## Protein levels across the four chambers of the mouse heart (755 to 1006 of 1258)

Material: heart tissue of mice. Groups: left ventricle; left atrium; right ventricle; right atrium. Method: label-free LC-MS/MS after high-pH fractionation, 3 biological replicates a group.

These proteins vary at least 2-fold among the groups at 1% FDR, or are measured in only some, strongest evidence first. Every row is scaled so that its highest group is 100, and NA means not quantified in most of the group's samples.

Pnpt1, Polyribonucleotide nucleotidyltransferase 1, mitochondrial | left ventricle = 100, left atrium = 55, right ventricle = 89, right atrium = 46
Opa1, Dynamin-like GTPase OPA1, mitochondrial | left ventricle = 100, left atrium = 55, right ventricle = 97, right atrium = 50
Mmab, Corrinoid adenosyltransferase MMAB | left ventricle = 100, left atrium = 42, right ventricle = 82, right atrium = 45
Mrps22, Small ribosomal subunit protein mS22 | left ventricle = 100, left atrium = 53, right ventricle = 75, right atrium = 41
Lum, Lumican | left ventricle = 36, left atrium = 72, right ventricle = 53, right atrium = 100
Cope, Coatomer subunit epsilon | left ventricle = 41, left atrium = 100, right ventricle = 48, right atrium = 96
Rps4x, Small ribosomal subunit protein eS4 | left ventricle = 100, left atrium = 51, right ventricle = 79, right atrium = 38
Sec14l2, SEC14-like protein 2 | left ventricle = 28, left atrium = 66, right ventricle = 25, right atrium = 100
Apool, MICOS complex subunit Mic27 | left ventricle = 74, left atrium = 51, right ventricle = 100, right atrium = 38
Isyna1, Inositol-3-phosphate synthase 1 | left ventricle = 40, left atrium = 100, right ventricle = 40, right atrium = 80
Ankrd1, ankyrin repeat domain 1 (cardiac muscle) | left ventricle = 55, left atrium = 44, right ventricle = 28, right atrium = 100
Cars2, cysteinyl-tRNA synthetase 2 (mitochondrial)(putative) | left ventricle = 39, left atrium = 48, right ventricle = 100, right atrium = 44
Ndufa2, NADH dehydrogenase [ubiquinone] 1 alpha subcomplex subunit 2 | left ventricle = 73, left atrium = 46, right ventricle = 100, right atrium = 34
Lap3, Cytosol aminopeptidase | left ventricle = 100, left atrium = 44, right ventricle = 79, right atrium = 50
Mrps12, Small ribosomal subunit protein uS12m | left ventricle = 88, left atrium = 50, right ventricle = 100, right atrium = 37
Wdr44, WD repeat-containing protein 44 | left ventricle = 40, left atrium = 100, right ventricle = 51, right atrium = 93
Spg7, Mitochondrial inner membrane m-AAA protease component paraplegin | left ventricle = 99, left atrium = 56, right ventricle = 100, right atrium = 44
Pik3r4, Phosphoinositide 3-kinase regulatory subunit 4 | left ventricle = 48, left atrium = 99, right ventricle = 31, right atrium = 100
Mcat, Malonyl-CoA-acyl carrier protein transacylase, mitochondrial | left ventricle = 100, left atrium = 54, right ventricle = 81, right atrium = 40
Slc25a34, Solute carrier family 25 member 34 | left ventricle = 51, left atrium = 26, right ventricle = 100, right atrium = NA
ENSMUSG00000019797, RIKEN cDNA 1700021F05 gene | left ventricle = 100, left atrium = 38, right ventricle = 91, right atrium = 37
Rpl31, Large ribosomal subunit protein eL31 | left ventricle = 100, left atrium = 49, right ventricle = 84, right atrium = 33
Abcg2, ATP-binding cassette, sub-family G (WHITE), member 2 | left ventricle = 26, left atrium = 67, right ventricle = 78, right atrium = 100
Mrps16, Small ribosomal subunit protein bS16m | left ventricle = 100, left atrium = 46, right ventricle = 75, right atrium = 35
Serpina6, Corticosteroid-binding globulin | left ventricle = 49, left atrium = 74, right ventricle = 33, right atrium = 100
Syn1, Synapsin-1 | left ventricle = 30, left atrium = 52, right ventricle = 46, right atrium = 100
Acss1, Acetyl-coenzyme A synthetase 2-like, mitochondrial | left ventricle = 100, left atrium = 46, right ventricle = 100, right atrium = 49
Grsf1, G-rich sequence factor 1 | left ventricle = 100, left atrium = 51, right ventricle = 82, right atrium = 44
Entpd2, Ectonucleoside triphosphate diphosphohydrolase 2 | left ventricle = 37, left atrium = 99, right ventricle = 37, right atrium = 100
Atp5pf, ATP synthase peripheral stalk subunit F6, mitochondrial | left ventricle = 95, left atrium = 53, right ventricle = 100, right atrium = 47
Rpusd4, Pseudouridylate synthase RPUSD4, mitochondrial | left ventricle = 100, left atrium = 63, right ventricle = 92, right atrium = 29
Gng5, Guanine nucleotide-binding protein G(I)/G(S)/G(O) subunit gamma-5 | left ventricle = 94, left atrium = 38, right ventricle = 100, right atrium = 48
Apip, Methylthioribulose-1-phosphate dehydratase | left ventricle = 100, left atrium = 48, right ventricle = 89, right atrium = 48
Spta1, Spectrin alpha chain, erythrocytic 1 | left ventricle = 27, left atrium = 78, right ventricle = 35, right atrium = 100
Stx3, Syntaxin-3 | left ventricle = NA, left atrium = 100, right ventricle = 81, right atrium = 34
Atpaf2, ATP synthase mitochondrial F1 complex assembly factor 2 | left ventricle = 88, left atrium = 40, right ventricle = 100, right atrium = 38
Rpl18a, Large ribosomal subunit protein eL20 | left ventricle = 100, left atrium = 43, right ventricle = 78, right atrium = 43
Mgll, Monoglyceride lipase | left ventricle = 91, left atrium = 32, right ventricle = 100, right atrium = 50
P3h1, leprecan 1 | left ventricle = 43, left atrium = 97, right ventricle = 48, right atrium = 100
Prdx6, peroxiredoxin 6 | left ventricle = 97, left atrium = 50, right ventricle = 100, right atrium = 48
Mtch2, Mitochondrial carrier homolog 2 | left ventricle = 31, left atrium = 79, right ventricle = 100, right atrium = 91
Ssbp1, Single-stranded DNA-binding protein, mitochondrial | left ventricle = 100, left atrium = 48, right ventricle = 75, right atrium = 38
Coq5, 2-methoxy-6-polyprenyl-1,4-benzoquinol methylase, mitochondrial | left ventricle = 98, left atrium = 60, right ventricle = 100, right atrium = 47
Rbpms, RNA-binding protein with multiple splicing | left ventricle = 69, left atrium = 100, right ventricle = 37, right atrium = 88
Gstz1, Maleylacetoacetate isomerase | left ventricle = 96, left atrium = 46, right ventricle = 100, right atrium = 38
Mrpl17, Large ribosomal subunit protein bL17m | left ventricle = 98, left atrium = 48, right ventricle = 100, right atrium = 42
Gadd45gip1, Large ribosomal subunit protein mL64 | left ventricle = 100, left atrium = 46, right ventricle = 80, right atrium = 38
Sod1, Superoxide dismutase [Cu-Zn] | left ventricle = 86, left atrium = 44, right ventricle = 100, right atrium = 49
Ccdc141, Coiled-coil domain-containing protein 141 | left ventricle = 47, left atrium = 85, right ventricle = 49, right atrium = 100
Qdpr, Dihydropteridine reductase | left ventricle = 100, left atrium = 43, right ventricle = 77, right atrium = 39
Alkbh7, Alpha-ketoglutarate-dependent dioxygenase alkB homolog 7, mitochondrial | left ventricle = 68, left atrium = 34, right ventricle = 100, right atrium = 36
Ndufs6, NADH dehydrogenase [ubiquinone] iron-sulfur protein 6, mitochondrial | left ventricle = 58, left atrium = 41, right ventricle = 100, right atrium = 45
Snx15, Sorting nexin-15 | left ventricle = 26, left atrium = 65, right ventricle = 33, right atrium = 100
Pld3, 5'-3' exonuclease PLD3 | left ventricle = NA, left atrium = 79, right ventricle = 37, right atrium = 100
Rpl35, Large ribosomal subunit protein uL29 | left ventricle = 80, left atrium = 35, right ventricle = 100, right atrium = 28
Timm10b, Mitochondrial import inner membrane translocase subunit Tim10 B | left ventricle = 87, left atrium = 50, right ventricle = 100, right atrium = 38
Clic3, Chloride intracellular channel protein 3 | left ventricle = NA, left atrium = 100, right ventricle = NA, right atrium = 41
Cox7b, Cytochrome c oxidase subunit 7B, mitochondrial | left ventricle = 29, left atrium = 94, right ventricle = 90, right atrium = 100
Nudt13, NAD(P)H pyrophosphatase NUDT13, mitochondrial | left ventricle = 100, left atrium = 45, right ventricle = 81, right atrium = 27
Nipsnap3b, Protein NipSnap homolog 3B | left ventricle = 36, left atrium = 75, right ventricle = 41, right atrium = 100
Rpl35a, Large ribosomal subunit protein eL33 | left ventricle = 100, left atrium = 47, right ventricle = 97, right atrium = 45
Cavin3, Caveolae-associated protein 3 | left ventricle = 45, left atrium = 100, right ventricle = 53, right atrium = 84
Rnf114, E3 ubiquitin-protein ligase RNF114 | left ventricle = 76, left atrium = 43, right ventricle = 100, right atrium = 51
App, Amyloid-beta precursor protein | left ventricle = 44, left atrium = 100, right ventricle = 27, right atrium = 70
Slc25a12, Electrogenic aspartate/glutamate antiporter SLC25A12, mitochondrial | left ventricle = 36, left atrium = 61, right ventricle = 100, right atrium = 52
Eepd1, Endonuclease/exonuclease/phosphatase family domain-containing protein 1 | left ventricle = 81, left atrium = 35, right ventricle = 100, right atrium = 35
Tsfm, Elongation factor Ts, mitochondrial | left ventricle = 98, left atrium = 53, right ventricle = 100, right atrium = 43
Mtrf1, Peptide chain release factor 1, mitochondrial | left ventricle = 85, left atrium = 33, right ventricle = 100, right atrium = 27
Slc25a5, ADP/ATP translocase 2 | left ventricle = 67, left atrium = 41, right ventricle = 100, right atrium = 41
Acyp2, Acylphosphatase-2 | left ventricle = 95, left atrium = 52, right ventricle = 100, right atrium = 43
Rab3ip, Rab-3A-interacting protein | left ventricle = 100, left atrium = 40, right ventricle = 94, right atrium = 37
Pawr, PRKC apoptosis WT1 regulator protein | left ventricle = 28, left atrium = 84, right ventricle = 41, right atrium = 100
Cpn1, Carboxypeptidase N catalytic chain | left ventricle = 32, left atrium = 72, right ventricle = 31, right atrium = 100
Snrpe, Small nuclear ribonucleoprotein E | left ventricle = NA, left atrium = 100, right ventricle = 40, right atrium = 85
Sec31a, Protein transport protein Sec31A | left ventricle = 48, left atrium = 100, right ventricle = 51, right atrium = 96
C3, Complement C3 | left ventricle = 39, left atrium = 96, right ventricle = 44, right atrium = 100
Pdk4, [Pyruvate dehydrogenase (acetyl-transferring)] kinase isozyme 4, mitochondrial | left ventricle = 79, left atrium = 39, right ventricle = 100, right atrium = 45
Uqcrfs1, Cytochrome b-c1 complex subunit Rieske, mitochondrial | left ventricle = 52, left atrium = 46, right ventricle = 100, right atrium = 38
Nme2, Nucleoside diphosphate kinase B | left ventricle = 100, left atrium = 48, right ventricle = 93, right atrium = 49
Daglb, Diacylglycerol lipase-beta | left ventricle = NA, left atrium = 100, right ventricle = 31, right atrium = 92
Adck1, AarF domain-containing protein kinase 1 | left ventricle = 79, left atrium = 49, right ventricle = 100, right atrium = 44
Itpr1, Inositol 1,4,5-trisphosphate-gated calcium channel ITPR1 | left ventricle = 28, left atrium = 64, right ventricle = 40, right atrium = 100
Smtnl2, Smoothelin-like protein 2 | left ventricle = 37, left atrium = 100, right ventricle = 43, right atrium = 63
Dock7, dedicator of cytokinesis 7 | left ventricle = 40, left atrium = 95, right ventricle = 40, right atrium = 100
Gnai3, Guanine nucleotide-binding protein G(i) subunit alpha-3 | left ventricle = NA, left atrium = 65, right ventricle = 38, right atrium = 100
Pdlim1, PDZ and LIM domain protein 1 | left ventricle = 100, left atrium = 48, right ventricle = 76, right atrium = 44
Trmt10c, tRNA methyltransferase 10 homolog C | left ventricle = 100, left atrium = 55, right ventricle = 94, right atrium = 44
Prkacb, cAMP-dependent protein kinase catalytic subunit beta | left ventricle = 36, left atrium = 38, right ventricle = 100, right atrium = 61
Copg1, Coatomer subunit gamma-1 | left ventricle = 46, left atrium = 100, right ventricle = 49, right atrium = 91
Stx6, Syntaxin-6 | left ventricle = 48, left atrium = 100, right ventricle = 38, right atrium = 80
Ufsp1, Ufm1-specific protease 1 | left ventricle = 68, left atrium = 38, right ventricle = 100, right atrium = 46
Sec23ip, Sec23 interacting protein | left ventricle = 53, left atrium = 90, right ventricle = 46, right atrium = 100
Afm, Afamin | left ventricle = 48, left atrium = 87, right ventricle = 37, right atrium = 100
Ccdc51, Mitochondrial potassium channel | left ventricle = 81, left atrium = 55, right ventricle = 100, right atrium = 44
Gmppb, Mannose-1-phosphate guanylyltransferase catalytic subunit beta | left ventricle = 40, left atrium = 87, right ventricle = 41, right atrium = 100
Cyc1, Cytochrome c1, heme protein, mitochondrial | left ventricle = 52, left atrium = 41, right ventricle = 100, right atrium = 42
Kyat3, Kynurenine--oxoglutarate transaminase 3 | left ventricle = 91, left atrium = 59, right ventricle = 100, right atrium = 43
Txndc5, Thioredoxin domain-containing protein 5 | left ventricle = 45, left atrium = 95, right ventricle = 46, right atrium = 100
Mpc1, Mitochondrial pyruvate carrier 1 | left ventricle = 34, left atrium = 36, right ventricle = 100, right atrium = 37
Gatb, Glutamyl-tRNA(Gln) amidotransferase subunit B, mitochondrial | left ventricle = 90, left atrium = 62, right ventricle = 100, right atrium = 42
Vdac3-ps1, voltage-dependent anion channel 3, pseudogene 1 | left ventricle = 45, left atrium = 44, right ventricle = 100, right atrium = 48
Actg1, Actin, cytoplasmic 2 | left ventricle = 34, left atrium = 75, right ventricle = 62, right atrium = 100
Capza1, capping protein (actin filament) muscle Z-line, alpha 1 | left ventricle = 38, left atrium = 84, right ventricle = 44, right atrium = 100
Fxn, Frataxin, mitochondrial | left ventricle = 85, left atrium = 48, right ventricle = 100, right atrium = 32
Cilp2, Cartilage intermediate layer protein 2 | left ventricle = NA, left atrium = 100, right ventricle = NA, right atrium = 53
Htra2, Serine protease HTRA2, mitochondrial | left ventricle = 80, left atrium = 48, right ventricle = 100, right atrium = 47
Mrpl58, Large ribosomal subunit protein mL62 | left ventricle = 100, left atrium = 40, right ventricle = 92, right atrium = 41
Gosr2, Golgi SNAP receptor complex member 2 | left ventricle = 41, left atrium = 99, right ventricle = 53, right atrium = 100
Lipt2, Octanoyl-[acyl-carrier-protein]:protein N-octanoyltransferase LIPT2, mitochondrial | left ventricle = 100, left atrium = 41, right ventricle = 100, right atrium = 42
Smu1, WD40 repeat-containing protein SMU1 | left ventricle = 47, left atrium = 93, right ventricle = 44, right atrium = 100
Pecam1, Platelet endothelial cell adhesion molecule | left ventricle = 44, left atrium = 98, right ventricle = 61, right atrium = 100
Tstd3, Thiosulfate sulfurtransferase/rhodanese-like domain-containing protein 3 | left ventricle = 100, left atrium = 42, right ventricle = 69, right atrium = 38
Man2b1, Lysosomal alpha-mannosidase | left ventricle = 40, left atrium = 94, right ventricle = 38, right atrium = 100
Son, Protein SON | left ventricle = 38, left atrium = 76, right ventricle = 45, right atrium = 100
Aifm1, Apoptosis-inducing factor 1, mitochondrial | left ventricle = 79, left atrium = 49, right ventricle = 100, right atrium = 50
Vcan, versican | left ventricle = 40, left atrium = 99, right ventricle = 40, right atrium = 100
Mrc2, C-type mannose receptor 2 | left ventricle = 43, left atrium = 76, right ventricle = 37, right atrium = 100
Pdxdc1, Pyridoxal-dependent decarboxylase domain-containing protein 1 | left ventricle = 40, left atrium = 92, right ventricle = 54, right atrium = 100
Hacd3, Very-long-chain (3R)-3-hydroxyacyl-CoA dehydratase 3 | left ventricle = 33, left atrium = 84, right ventricle = 41, right atrium = 100
Manba, mannosidase, beta A, lysosomal | left ventricle = 36, left atrium = 100, right ventricle = 60, right atrium = 93
Slc12a7, Solute carrier family 12 member 7 | left ventricle = 90, left atrium = 46, right ventricle = 100, right atrium = 42
Rilp, Rab-interacting lysosomal protein | left ventricle = 100, left atrium = 47, right ventricle = 89, right atrium = 45
Oard1, ADP-ribose glycohydrolase OARD1 | left ventricle = 39, left atrium = 63, right ventricle = 79, right atrium = 100
Pm20d2, Xaa-Arg dipeptidase | left ventricle = 100, left atrium = 47, right ventricle = 100, right atrium = 55
Gcdh, glutaryl-Coenzyme A dehydrogenase | left ventricle = 100, left atrium = 50, right ventricle = 96, right atrium = 46
Ccdc171, Coiled-coil domain-containing protein 171 | left ventricle = 29, left atrium = 78, right ventricle = 38, right atrium = 100
Os9, Protein OS-9 | left ventricle = 39, left atrium = 100, right ventricle = 37, right atrium = 83
Gnb2, Guanine nucleotide-binding protein G(I)/G(S)/G(T) subunit beta-2 | left ventricle = 45, left atrium = 81, right ventricle = 63, right atrium = 100
Slfn5, Schlafen family member 5 | left ventricle = 31, left atrium = 64, right ventricle = 90, right atrium = 100
Npm1, Nucleophosmin | left ventricle = 100, left atrium = 45, right ventricle = 41, right atrium = 36
Selenom, Selenoprotein M | left ventricle = 31, left atrium = 100, right ventricle = 41, right atrium = 93
Rmdn3, Regulator of microtubule dynamics protein 3 | left ventricle = 31, left atrium = 100, right ventricle = 46, right atrium = 64
Dynlrb1, Dynein light chain roadblock-type 1 | left ventricle = 100, left atrium = 49, right ventricle = 62, right atrium = 42
Nrbp1, Nuclear receptor-binding protein | left ventricle = 42, left atrium = 93, right ventricle = 55, right atrium = 100
Kank1, KN motif and ankyrin repeat domains 1 | left ventricle = 49, left atrium = 100, right ventricle = 43, right atrium = 96
Ncoa5, Nuclear receptor coactivator 5 | left ventricle = 31, left atrium = 100, right ventricle = 38, right atrium = 78
Calm1, calmodulin 1 | left ventricle = 46, left atrium = 99, right ventricle = 58, right atrium = 100
Snrpd1, Small nuclear ribonucleoprotein Sm D1 | left ventricle = 69, left atrium = 95, right ventricle = 43, right atrium = 100
Faf2, FAS-associated factor 2 | left ventricle = 36, left atrium = 85, right ventricle = 56, right atrium = 100
Chmp2a, Charged multivesicular body protein 2a | left ventricle = 100, left atrium = 31, right ventricle = 85, right atrium = 51
Chmp1a, Charged multivesicular body protein 1a | left ventricle = 100, left atrium = 32, right ventricle = 71, right atrium = 34
Scfd1, Sec1 family domain-containing protein 1 | left ventricle = 44, left atrium = 97, right ventricle = 40, right atrium = 100
Ece1, Endothelin-converting enzyme 1 | left ventricle = 43, left atrium = 81, right ventricle = 45, right atrium = 100
Pcdh1, protocadherin 1 | left ventricle = 89, left atrium = 40, right ventricle = 100, right atrium = 33
Gstt3, Glutathione S-transferase theta-3 | left ventricle = 31, left atrium = 100, right ventricle = 31, right atrium = 100
Serpinf2, Alpha-2-antiplasmin | left ventricle = 43, left atrium = 78, right ventricle = 44, right atrium = 100
Hagh, hydroxyacyl glutathione hydrolase | left ventricle = 100, left atrium = 41, right ventricle = 89, right atrium = 41
Mrpl18, Large ribosomal subunit protein uL18m | left ventricle = 100, left atrium = 47, right ventricle = 84, right atrium = 38
Myo5a, Unconventional myosin-Va | left ventricle = 35, left atrium = 97, right ventricle = 31, right atrium = 100
Suox, Sulfite oxidase, mitochondrial | left ventricle = 100, left atrium = 55, right ventricle = 88, right atrium = 49
Gatc, Glutamyl-tRNA(Gln) amidotransferase subunit C, mitochondrial | left ventricle = 100, left atrium = 62, right ventricle = 94, right atrium = 43
Mylk, myosin, light polypeptide kinase | left ventricle = 100, left atrium = 48, right ventricle = 84, right atrium = 46
Mdh2, Malate dehydrogenase, mitochondrial | left ventricle = 86, left atrium = 46, right ventricle = 100, right atrium = 51
Nwd2, NACHT and WD repeat domain-containing protein 2 | left ventricle = 55, left atrium = 100, right ventricle = 30, right atrium = 62
Sart3, Spliceosome associated factor 3, U4/U6 recycling protein | left ventricle = 40, left atrium = 100, right ventricle = 51, right atrium = 86
Mrps24, Small ribosomal subunit protein uS3m | left ventricle = 81, left atrium = 41, right ventricle = 100, right atrium = 42
Ikbip, IKBKB interacting protein | left ventricle = 39, left atrium = 91, right ventricle = 41, right atrium = 100
Mtm1, X-linked myotubular myopathy gene 1 | left ventricle = 100, left atrium = 66, right ventricle = 99, right atrium = 46
Tor1aip1, Torsin-1A-interacting protein 1 | left ventricle = 42, left atrium = 100, right ventricle = 52, right atrium = 91
Stradb, STE20-related kinase adapter protein beta | left ventricle = 96, left atrium = 36, right ventricle = 100, right atrium = NA
Msn, Moesin | left ventricle = 100, left atrium = 50, right ventricle = 93, right atrium = 55
Actn1, Alpha-actinin-1 | left ventricle = 42, left atrium = 57, right ventricle = 54, right atrium = 100
Stx5, Syntaxin-5 | left ventricle = 42, left atrium = 92, right ventricle = 53, right atrium = 100
Cmc2, COX assembly mitochondrial protein 2 homolog | left ventricle = 83, left atrium = 37, right ventricle = 100, right atrium = 37
Clec3b, C-type lectin domain family 3, member b | left ventricle = 38, left atrium = 96, right ventricle = 66, right atrium = 100
Mrpl24, Large ribosomal subunit protein uL24m | left ventricle = 100, left atrium = 44, right ventricle = 84, right atrium = 38
Stk3, Serine/threonine-protein kinase 3 | left ventricle = 43, left atrium = 100, right ventricle = 48, right atrium = 96
Mrpl11, Large ribosomal subunit protein uL11m | left ventricle = 100, left atrium = 55, right ventricle = 86, right atrium = 46
Ndufa9, NADH dehydrogenase (ubiquinone) 1 alpha subcomplex, 9 | left ventricle = 32, left atrium = 53, right ventricle = 100, right atrium = 55
Rap1gds1, Rap1 GTPase-GDP dissociation stimulator 1 | left ventricle = 39, left atrium = 77, right ventricle = 64, right atrium = 100
Ubfd1, Ubiquitin domain-containing protein UBFD1 | left ventricle = 100, left atrium = 38, right ventricle = 85, right atrium = 38
Mt2, Metallothionein-2 | left ventricle = 100, left atrium = 33, right ventricle = 82, right atrium = 45
Ndufa13, NADH dehydrogenase [ubiquinone] 1 alpha subcomplex subunit 13 | left ventricle = 33, left atrium = 59, right ventricle = 100, right atrium = 53
Tars2, Threonine--tRNA ligase, mitochondrial | left ventricle = 100, left atrium = 49, right ventricle = 98, right atrium = 45
Oxsm, 3-oxoacyl-[acyl-carrier-protein] synthase, mitochondrial | left ventricle = 98, left atrium = 50, right ventricle = 100, right atrium = 49
Rab6a, Ras-related protein Rab-6A | left ventricle = 45, left atrium = 100, right ventricle = 66, right atrium = 93
Tmx4, Thioredoxin-related transmembrane protein 4 | left ventricle = 46, left atrium = 100, right ventricle = 43, right atrium = 81
Gnpat, Dihydroxyacetone phosphate acyltransferase | left ventricle = 72, left atrium = 49, right ventricle = 100, right atrium = 40
C4b, Complement C4-B | left ventricle = 38, left atrium = 100, right ventricle = 34, right atrium = 99
Iigp1, Interferon-inducible GTPase 1 | left ventricle = 40, left atrium = 72, right ventricle = 100, right atrium = 54
Lipt1, Lipoyl amidotransferase LIPT1, mitochondrial | left ventricle = 100, left atrium = 36, right ventricle = 93, right atrium = 38
Sun2, SUN domain-containing protein 2 | left ventricle = 47, left atrium = 88, right ventricle = 50, right atrium = 100
Rpl27, Large ribosomal subunit protein eL27 | left ventricle = 100, left atrium = 52, right ventricle = 86, right atrium = 42
Pcbp2, Poly(rC)-binding protein 2 | left ventricle = 100, left atrium = 49, right ventricle = 63, right atrium = 38
Tcn2, Transcobalamin-2 | left ventricle = 45, left atrium = 100, right ventricle = 37, right atrium = 99
Galnt1, Polypeptide N-acetylgalactosaminyltransferase 1 | left ventricle = 41, left atrium = 75, right ventricle = 40, right atrium = 100
Abcb7, Iron-sulfur clusters transporter ABCB7, mitochondrial | left ventricle = 93, left atrium = 44, right ventricle = 100, right atrium = 42
Odr4, Protein odr-4 homolog | left ventricle = 41, left atrium = 98, right ventricle = 60, right atrium = 100
Ptgr2, Prostaglandin reductase 2 | left ventricle = 100, left atrium = 49, right ventricle = 92, right atrium = 53
Emc1, ER membrane protein complex subunit 1 | left ventricle = 36, left atrium = 100, right ventricle = 78, right atrium = 86
Them4, Acyl-coenzyme A thioesterase THEM4 | left ventricle = 42, left atrium = 49, right ventricle = 100, right atrium = 39
Crip2, Cysteine-rich protein 2 | left ventricle = 100, left atrium = 44, right ventricle = 78, right atrium = 45
Rcn1, Reticulocalbin-1 | left ventricle = 41, left atrium = 100, right ventricle = 42, right atrium = 73
Coa6, Cytochrome c oxidase assembly factor 6 homolog | left ventricle = 100, left atrium = 38, right ventricle = 86, right atrium = 43
Egln1, Egl nine homolog 1 | left ventricle = 85, left atrium = 40, right ventricle = 100, right atrium = 42
Reep5, receptor accessory protein 5 | left ventricle = 100, left atrium = 44, right ventricle = 91, right atrium = 45
Gatd1, Glutamine amidotransferase-like class 1 domain-containing protein 1 | left ventricle = 43, left atrium = 90, right ventricle = 48, right atrium = 100
Ipo5, Importin-5 | left ventricle = 46, left atrium = 91, right ventricle = 65, right atrium = 100
Aldh1a1, Aldehyde dehydrogenase 1A1 | left ventricle = 48, left atrium = 75, right ventricle = 45, right atrium = 100
Phpt1, 14 kDa phosphohistidine phosphatase | left ventricle = 100, left atrium = 49, right ventricle = 74, right atrium = 41
Stat3, Signal transducer and activator of transcription 3 | left ventricle = 48, left atrium = 93, right ventricle = 62, right atrium = 100
Fech, ferrochelatase | left ventricle = 100, left atrium = 50, right ventricle = 87, right atrium = 53
Pars2, prolyl-tRNA synthetase (mitochondrial)(putative) | left ventricle = 100, left atrium = 47, right ventricle = 75, right atrium = 39
Rps27a, Ubiquitin-ribosomal protein eS31 fusion protein | left ventricle = 83, left atrium = 42, right ventricle = 100, right atrium = 51
Rgs10, Regulator of G-protein signaling 10 | left ventricle = 33, left atrium = 74, right ventricle = 59, right atrium = 100
Cox20, Cytochrome c oxidase assembly protein COX20, mitochondrial | left ventricle = 77, left atrium = 46, right ventricle = 100, right atrium = 48
Sod3, Extracellular superoxide dismutase [Cu-Zn] | left ventricle = 40, left atrium = 89, right ventricle = 52, right atrium = 100
Ndufc2, NADH dehydrogenase [ubiquinone] 1 subunit C2 | left ventricle = 32, left atrium = 40, right ventricle = 100, right atrium = 35
Mrps17, Small ribosomal subunit protein uS17m | left ventricle = 100, left atrium = 45, right ventricle = 91, right atrium = 38
Tmem11, Transmembrane protein 11, mitochondrial | left ventricle = 34, left atrium = 76, right ventricle = 100, right atrium = 80
Pet117, Protein PET117 homolog, mitochondrial | left ventricle = 89, left atrium = 39, right ventricle = 100, right atrium = 32
Prkra, Interferon-inducible double-stranded RNA-dependent protein kinase activator A | left ventricle = 100, left atrium = 52, right ventricle = 72, right atrium = 43
Tmed3, Transmembrane emp24 domain-containing protein 3 | left ventricle = NA, left atrium = 98, right ventricle = 38, right atrium = 100
St3gal5, Lactosylceramide alpha-2,3-sialyltransferase | left ventricle = NA, left atrium = 49, right ventricle = 100, right atrium = 34
Mug1, Murinoglobulin-1 | left ventricle = 39, left atrium = 83, right ventricle = 39, right atrium = 100
Dguok, Deoxyguanosine kinase, mitochondrial | left ventricle = 75, left atrium = 46, right ventricle = 100, right atrium = 44
Gpt2, Alanine aminotransferase 2 | left ventricle = 100, left atrium = 38, right ventricle = 66, right atrium = 47
Mrpl30, Large ribosomal subunit protein uL30m | left ventricle = 100, left atrium = 50, right ventricle = 81, right atrium = 44
Hrc, histidine rich calcium binding protein | left ventricle = 87, left atrium = 51, right ventricle = 100, right atrium = 48
Gm5884, predicted pseudogene 5884 | left ventricle = 67, left atrium = 89, right ventricle = 48, right atrium = 100
Jam3, Junctional adhesion molecule C | left ventricle = 48, left atrium = 100, right ventricle = 42, right atrium = 99
Enpep, Glutamyl aminopeptidase | left ventricle = 34, left atrium = 100, right ventricle = 50, right atrium = 64
Trdn, Triadin | left ventricle = 100, left atrium = 52, right ventricle = 92, right atrium = 42
Mrpl41, Large ribosomal subunit protein mL41 | left ventricle = 100, left atrium = 54, right ventricle = 70, right atrium = 40
Apeh, acylpeptide hydrolase | left ventricle = 42, left atrium = 89, right ventricle = 45, right atrium = 100
Lyve1, Lymphatic vessel endothelial hyaluronic acid receptor 1 | left ventricle = 37, left atrium = 48, right ventricle = 45, right atrium = 100
Fndc3b, fibronectin type III domain containing 3B | left ventricle = 36, left atrium = 100, right ventricle = 36, right atrium = 67
Ndufb5, NADH dehydrogenase [ubiquinone] 1 beta subcomplex subunit 5, mitochondrial | left ventricle = 54, left atrium = 37, right ventricle = 100, right atrium = 34
Rpl15, Large ribosomal subunit protein eL15 | left ventricle = 100, left atrium = 50, right ventricle = 67, right atrium = 43
Alas1, 5-aminolevulinate synthase, non-specific, mitochondrial | left ventricle = 100, left atrium = 41, right ventricle = 82, right atrium = 46
Gstk1, Glutathione S-transferase kappa 1 | left ventricle = 74, left atrium = 54, right ventricle = 100, right atrium = 47
Abcf2, ATP-binding cassette sub-family F member 2 | left ventricle = 100, left atrium = 50, right ventricle = 67, right atrium = 37
Limd1, LIM domain-containing protein 1 | left ventricle = 100, left atrium = 58, right ventricle = 93, right atrium = 47
Fam234a, Protein FAM234A | left ventricle = 76, left atrium = 56, right ventricle = 100, right atrium = 39
Hspbp1, Hsp70-binding protein 1 | left ventricle = 43, left atrium = 86, right ventricle = 100, right atrium = 59
Trub2, Pseudouridylate synthase TRUB2, mitochondrial | left ventricle = 50, left atrium = 37, right ventricle = 100, right atrium = 33
Egfr, Epidermal growth factor receptor | left ventricle = 48, left atrium = 96, right ventricle = 40, right atrium = 100
Chchd4, Mitochondrial intermembrane space import and assembly protein 40 | left ventricle = 96, left atrium = 45, right ventricle = 100, right atrium = 47
Mcf2l, mcf.2 transforming sequence-like | left ventricle = 88, left atrium = 40, right ventricle = 100, right atrium = 52
Tbcel, Tubulin-specific chaperone cofactor E-like protein | left ventricle = 43, left atrium = 90, right ventricle = 81, right atrium = 100
Rpl36, Large ribosomal subunit protein eL36 | left ventricle = 100, left atrium = 34, right ventricle = 71, right atrium = 37
Mtif2, Translation initiation factor IF-2, mitochondrial | left ventricle = 100, left atrium = 54, right ventricle = 74, right atrium = 47
Nfu1, NFU1 iron-sulfur cluster scaffold homolog (S. cerevisiae) | left ventricle = 93, left atrium = 47, right ventricle = 100, right atrium = 48
Masp1, Mannan-binding lectin serine protease 1 | left ventricle = 67, left atrium = 95, right ventricle = 35, right atrium = 100
Fbln2, Fibulin-2 | left ventricle = 48, left atrium = 100, right ventricle = 42, right atrium = 77
Trmt112, Multifunctional methyltransferase subunit TRM112-like protein | left ventricle = 100, left atrium = 34, right ventricle = 48, right atrium = 66
Fkbp9, Peptidyl-prolyl cis-trans isomerase FKBP9 | left ventricle = 52, left atrium = 100, right ventricle = 43, right atrium = 85
Abcd3, ATP-binding cassette sub-family D member 3 | left ventricle = 71, left atrium = 48, right ventricle = 100, right atrium = 40
Rpl11, Large ribosomal subunit protein uL5 | left ventricle = 100, left atrium = 51, right ventricle = 86, right atrium = 44
Washc3, WASH complex subunit 3 | left ventricle = 35, left atrium = 100, right ventricle = 34, right atrium = 87
Dhrs7b, Dehydrogenase/reductase SDR family member 7B | left ventricle = 36, left atrium = 65, right ventricle = 100, right atrium = 77
Rab5c, RAB5C, member RAS oncogene family | left ventricle = 37, left atrium = 100, right ventricle = 48, right atrium = 67